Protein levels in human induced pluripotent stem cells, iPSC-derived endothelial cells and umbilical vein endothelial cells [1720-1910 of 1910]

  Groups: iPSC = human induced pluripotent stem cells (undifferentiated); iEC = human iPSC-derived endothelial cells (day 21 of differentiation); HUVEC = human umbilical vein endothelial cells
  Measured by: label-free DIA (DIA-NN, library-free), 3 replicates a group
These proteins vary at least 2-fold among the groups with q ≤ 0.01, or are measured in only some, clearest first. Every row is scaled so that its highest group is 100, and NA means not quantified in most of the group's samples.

  CAPZA2 — iPSC = 39, iEC = 100, HUVEC = 68
  CWC27 — iPSC = 100, iEC = 36, HUVEC = 44
  TBC1D24 — iPSC = 36, iEC = 83, HUVEC = 100
  CYB5R2 — iPSC = 100, iEC = 26, HUVEC = NA
  SURF4 — iPSC = 41, iEC = 100, HUVEC = 52
  COPB2 — iPSC = 36, iEC = 100, HUVEC = 82
  SUMF2 — iPSC = 37, iEC = 100, HUVEC = 74
  BCCIP — iPSC = 100, iEC = 39, HUVEC = 50
  POFUT1 — iPSC = 40, iEC = 100, HUVEC = 87
  ERGIC2 — iPSC = 38, iEC = 100, HUVEC = 73
  TNPO3 — iPSC = 100, iEC = 37, HUVEC = 37
  SHROOM4 — iPSC = NA, iEC = 24, HUVEC = 100
  TBL2 — iPSC = 40, iEC = 100, HUVEC = 58
  NSMCE4A — iPSC = 100, iEC = 35, HUVEC = 42
  RAB1B — iPSC = 42, iEC = 90, HUVEC = 100
  YJU2 — iPSC = 100, iEC = 35, HUVEC = 39
  ABCD3 — iPSC = 61, iEC = 100, HUVEC = 38
  SRP14 — iPSC = 100, iEC = 47, HUVEC = 39
  ATP6V1G1 — iPSC = 38, iEC = 65, HUVEC = 100
  CIC — iPSC = 36, iEC = 91, HUVEC = 100
  CORO2A — iPSC = 100, iEC = 36, HUVEC = NA
  PAFAH1B3 — iPSC = 100, iEC = 68, HUVEC = 36
  TRAM1 — iPSC = 42, iEC = 96, HUVEC = 100
  VAMP5 — iPSC = NA, iEC = 30, HUVEC = 100
  LIN28B — iPSC = 100, iEC = 36, HUVEC = NA
  MGST3 — iPSC = 39, iEC = 100, HUVEC = 83
  CNN3 — iPSC = 98, iEC = 100, HUVEC = 41
  CUL4A — iPSC = 100, iEC = 56, HUVEC = 36
  YBX3 — iPSC = 37, iEC = 77, HUVEC = 100
  PRPF38B — iPSC = 100, iEC = 50, HUVEC = 36
  GRHPR — iPSC = 36, iEC = 70, HUVEC = 100
  GOLGA4 — iPSC = 37, iEC = 93, HUVEC = 100
  NXF1 — iPSC = 100, iEC = 40, HUVEC = 36
  FILIP1L — iPSC = NA, iEC = 100, HUVEC = 42
  TRMT1L — iPSC = 100, iEC = 38, HUVEC = 42
  ENG — iPSC = NA, iEC = 22, HUVEC = 100
  NUP107 — iPSC = 100, iEC = 50, HUVEC = 37
  PPP3CB/PPP3CC/PPP3CA — iPSC = 37, iEC = 100, HUVEC = 79
  HNRNPD — iPSC = 100, iEC = 40, HUVEC = 37
  POLDIP3 — iPSC = 100, iEC = 38, HUVEC = 46
  TBC1D10B — iPSC = 37, iEC = 98, HUVEC = 100
  UCHL5 — iPSC = 100, iEC = 65, HUVEC = 39
  PPIL1 — iPSC = 100, iEC = 39, HUVEC = 48
  TST — iPSC = 40, iEC = 100, HUVEC = 87
  NUP37 — iPSC = 100, iEC = 48, HUVEC = 41
  ARPC2 — iPSC = 39, iEC = 98, HUVEC = 100
  ZNF598 — iPSC = 39, iEC = 68, HUVEC = 100
  MAGOH/MAGOHB — iPSC = 100, iEC = 44, HUVEC = 39
  DDX20 — iPSC = 100, iEC = 38, HUVEC = 53
  DCTN2 — iPSC = 40, iEC = 89, HUVEC = 100
  ACTR10 — iPSC = 39, iEC = 87, HUVEC = 100
  HP1BP3 — iPSC = 39, iEC = 100, HUVEC = 43
  GBF1 — iPSC = 42, iEC = 100, HUVEC = 82
  ARHGAP24 — iPSC = NA, iEC = 35, HUVEC = 100
  LRRC59 — iPSC = 43, iEC = 100, HUVEC = 82
  PUS1 — iPSC = 100, iEC = 39, HUVEC = 43
  CDC42 — iPSC = 40, iEC = 77, HUVEC = 100
  CORO1B — iPSC = 41, iEC = 100, HUVEC = 96
  SRPRA — iPSC = 41, iEC = 100, HUVEC = 67
  LUC7L3 — iPSC = 100, iEC = 41, HUVEC = 43
  IDH2 — iPSC = 40, iEC = 100, HUVEC = 70
  LIMA1 — iPSC = 40, iEC = 100, HUVEC = 61
  SNCG — iPSC = NA, iEC = 41, HUVEC = 100
  ITGA11 — iPSC = NA, iEC = 100, HUVEC = 26
  OGDH — iPSC = 41, iEC = 74, HUVEC = 100
  SEC23IP — iPSC = 42, iEC = 97, HUVEC = 100
  TCEA1 — iPSC = 100, iEC = 41, HUVEC = 50
  SCCPDH — iPSC = 40, iEC = 76, HUVEC = 100
  FKBP8 — iPSC = 100, iEC = 50, HUVEC = 40
  NUP35 — iPSC = 100, iEC = 42, HUVEC = 44
  API5 — iPSC = 100, iEC = 45, HUVEC = 44
  TMED10 — iPSC = 42, iEC = 100, HUVEC = 81
  WASHC4 — iPSC = 42, iEC = 77, HUVEC = 100
  INPP1 — iPSC = NA, iEC = 47, HUVEC = 100
  ERO1A — iPSC = 44, iEC = 100, HUVEC = 79
  DHX36 — iPSC = 100, iEC = 44, HUVEC = 42
  RECQL5 — iPSC = 100, iEC = 49, HUVEC = NA
  GOLM2 — iPSC = 43, iEC = 100, HUVEC = NA
  FOXRED1 — iPSC = 100, iEC = 43, HUVEC = 51
  SARNP — iPSC = 100, iEC = 45, HUVEC = 51
  MOGS — iPSC = 42, iEC = 100, HUVEC = 71
  FXR2 — iPSC = 42, iEC = 100, HUVEC = 63
  RAP1B/RAP1A — iPSC = 44, iEC = 100, HUVEC = 77
  TMED5 — iPSC = 45, iEC = 100, HUVEC = 96
  SSR1 — iPSC = 45, iEC = 100, HUVEC = 61
  TMEM167A — iPSC = 45, iEC = 100, HUVEC = 61
  SLC33A1 — iPSC = 45, iEC = 100, HUVEC = 94
  DERA — iPSC = 44, iEC = 47, HUVEC = 100
  MPST — iPSC = 47, iEC = 91, HUVEC = 100
  CAPZA1 — iPSC = 46, iEC = 100, HUVEC = 80
  RAB14 — iPSC = 47, iEC = 100, HUVEC = 87
  GCA — iPSC = 100, iEC = 37, HUVEC = NA
  TPD52L2 — iPSC = 48, iEC = 100, HUVEC = 94
  ACVRL1 — iPSC = NA, iEC = 35, HUVEC = 100
  LSM2 — iPSC = 100, iEC = 56, HUVEC = 48
  SMNDC1 — iPSC = 100, iEC = 49, HUVEC = 51
  TMEM267 — iPSC = NA, iEC = 100, HUVEC = 49
  KDM3B — iPSC = 100, iEC = 49, HUVEC = 50
  ME3 — iPSC = NA, iEC = 49, HUVEC = 100
  S1PR1 — iPSC = NA, iEC = 37, HUVEC = 100
  RAB2A/RAB2B — iPSC = 50, iEC = 100, HUVEC = 75
  ARHGDIB — iPSC = NA, iEC = 36, HUVEC = 100
  SORBS1 — iPSC = 100, iEC = 30, HUVEC = NA
  EMP3 — iPSC = NA, iEC = 45, HUVEC = 100
  TGFBR2 — iPSC = NA, iEC = 31, HUVEC = 100
  LARP6 — iPSC = 37, iEC = 100, HUVEC = NA
  IGFBP7 — iPSC = NA, iEC = 100, HUVEC = 49
  VCAN — iPSC = 44, iEC = 100, HUVEC = NA
  CAV2 — iPSC = NA, iEC = 53, HUVEC = 100
  PLD1 — iPSC = NA, iEC = 49, HUVEC = 100
  MACROH2A2 — iPSC = 100, iEC = 60, HUVEC = NA
  SYNPO — iPSC = NA, iEC = 100, HUVEC = 55
  MYLK2 — iPSC = NA, iEC = 56, HUVEC = 100
  PTPRE — iPSC = NA, iEC = 58, HUVEC = 100
  TNS1 — iPSC = NA, iEC = 100, HUVEC = 61
  ITM2C — iPSC = 100, iEC = 61, HUVEC = NA
  ESAM — iPSC = NA, iEC = 72, HUVEC = 100
  TNFSF4 — iPSC = NA, iEC = 100, HUVEC = 73
  NR2F1/NR2F2 — iPSC = NA, iEC = 81, HUVEC = 100
  RBP1 — iPSC = 100, iEC = 75, HUVEC = NA
  CDH13 — iPSC = NA, iEC = 73, HUVEC = 100
  RBMS3 — iPSC = NA, iEC = 100, HUVEC = 77
  LIMS3/LIMS4 — iPSC = NA, iEC = 100, HUVEC = 84
  MIS18BP1 — iPSC = 85, iEC = 100, HUVEC = NA
  GIMAP4 — iPSC = NA, iEC = 86, HUVEC = 100
  CTH — iPSC = 91, iEC = 100, HUVEC = NA
  CAVIN3 — iPSC = NA, iEC = 100, HUVEC = 93
  TFCP2L1 — iPSC = 100, iEC = NA, HUVEC = NA
  SRGN — iPSC = NA, iEC = NA, HUVEC = 100
  IFI27 — iPSC = NA, iEC = NA, HUVEC = 100
  CLDN3/CLDN6 — iPSC = 100, iEC = NA, HUVEC = NA
  MIEF2 — iPSC = 100, iEC = NA, HUVEC = NA
  KHDRBS2 — iPSC = 100, iEC = NA, HUVEC = NA
  LRIG3 — iPSC = NA, iEC = 100, HUVEC = NA
  MAP7 — iPSC = 100, iEC = NA, HUVEC = NA
  CENPVL3 — iPSC = 100, iEC = NA, HUVEC = NA
  PKMYT1 — iPSC = 100, iEC = NA, HUVEC = NA
  B3GNT7 — iPSC = 100, iEC = NA, HUVEC = NA
  SCML2 — iPSC = 100, iEC = NA, HUVEC = NA
  PRODH — iPSC = 100, iEC = NA, HUVEC = NA
  MMP1 — iPSC = NA, iEC = NA, HUVEC = 100
  CGN — iPSC = 100, iEC = NA, HUVEC = NA
  SPINT1 — iPSC = 100, iEC = NA, HUVEC = NA
  PMEL — iPSC = 100, iEC = NA, HUVEC = NA
  ECT2 — iPSC = 100, iEC = NA, HUVEC = NA
  MTARC1 — iPSC = 100, iEC = NA, HUVEC = NA
  SFRP1 — iPSC = 100, iEC = NA, HUVEC = NA
  SLC7A3 — iPSC = 100, iEC = NA, HUVEC = NA
  SALL4 — iPSC = 100, iEC = NA, HUVEC = NA
  MSI1 — iPSC = 100, iEC = NA, HUVEC = NA
  EPHA1 — iPSC = 100, iEC = NA, HUVEC = NA
  SALL2 — iPSC = 100, iEC = NA, HUVEC = NA
  CDCA5 — iPSC = 100, iEC = NA, HUVEC = NA
  SEMA6A — iPSC = 100, iEC = NA, HUVEC = NA
  CDH3 — iPSC = 100, iEC = NA, HUVEC = NA
  PIPOX — iPSC = 100, iEC = NA, HUVEC = NA
  ESRP1 — iPSC = 100, iEC = NA, HUVEC = NA
  COL3A1 — iPSC = NA, iEC = 100, HUVEC = NA
  CDCA8 — iPSC = 100, iEC = NA, HUVEC = NA
  DPPA4 — iPSC = 100, iEC = NA, HUVEC = NA
  CDCA2 — iPSC = 100, iEC = NA, HUVEC = NA
  JARID2 — iPSC = 100, iEC = NA, HUVEC = NA
  LCK — iPSC = 100, iEC = NA, HUVEC = NA
  POU5F1 — iPSC = 100, iEC = NA, HUVEC = NA
  VRTN — iPSC = 100, iEC = NA, HUVEC = NA
  RCOR2 — iPSC = 100, iEC = NA, HUVEC = NA
  VSNL1 — iPSC = 100, iEC = NA, HUVEC = NA
  NR6A1 — iPSC = 100, iEC = NA, HUVEC = NA
  KIF18B — iPSC = 100, iEC = NA, HUVEC = NA
  SFRP2 — iPSC = 100, iEC = NA, HUVEC = NA
  RAB39B — iPSC = 100, iEC = NA, HUVEC = NA
  CLDN7 — iPSC = 100, iEC = NA, HUVEC = NA
  PAPPA — iPSC = NA, iEC = 100, HUVEC = NA
  AURKB — iPSC = 100, iEC = NA, HUVEC = NA
  PDE2A — iPSC = NA, iEC = NA, HUVEC = 100
  LPXN — iPSC = NA, iEC = NA, HUVEC = 100
  LARGE2 — iPSC = 100, iEC = NA, HUVEC = NA
  PRSS8 — iPSC = 100, iEC = NA, HUVEC = NA
  ZIC2 — iPSC = 100, iEC = NA, HUVEC = NA
  CRABP1 — iPSC = 100, iEC = NA, HUVEC = NA
  WNT5A — iPSC = NA, iEC = 100, HUVEC = NA
  NUSAP1 — iPSC = 100, iEC = NA, HUVEC = NA
  TGFB2 — iPSC = NA, iEC = 100, HUVEC = NA
  AIF1L — iPSC = 100, iEC = NA, HUVEC = NA
  AMT — iPSC = 100, iEC = NA, HUVEC = NA
  OLFM2 — iPSC = 100, iEC = NA, HUVEC = NA
  SMPDL3B — iPSC = 100, iEC = NA, HUVEC = NA
  AP1M2 — iPSC = 100, iEC = NA, HUVEC = NA
  SALL1 — iPSC = 100, iEC = NA, HUVEC = NA
  CDH1 — iPSC = 100, iEC = NA, HUVEC = NA
  SLFN11 — iPSC = NA, iEC = NA, HUVEC = 100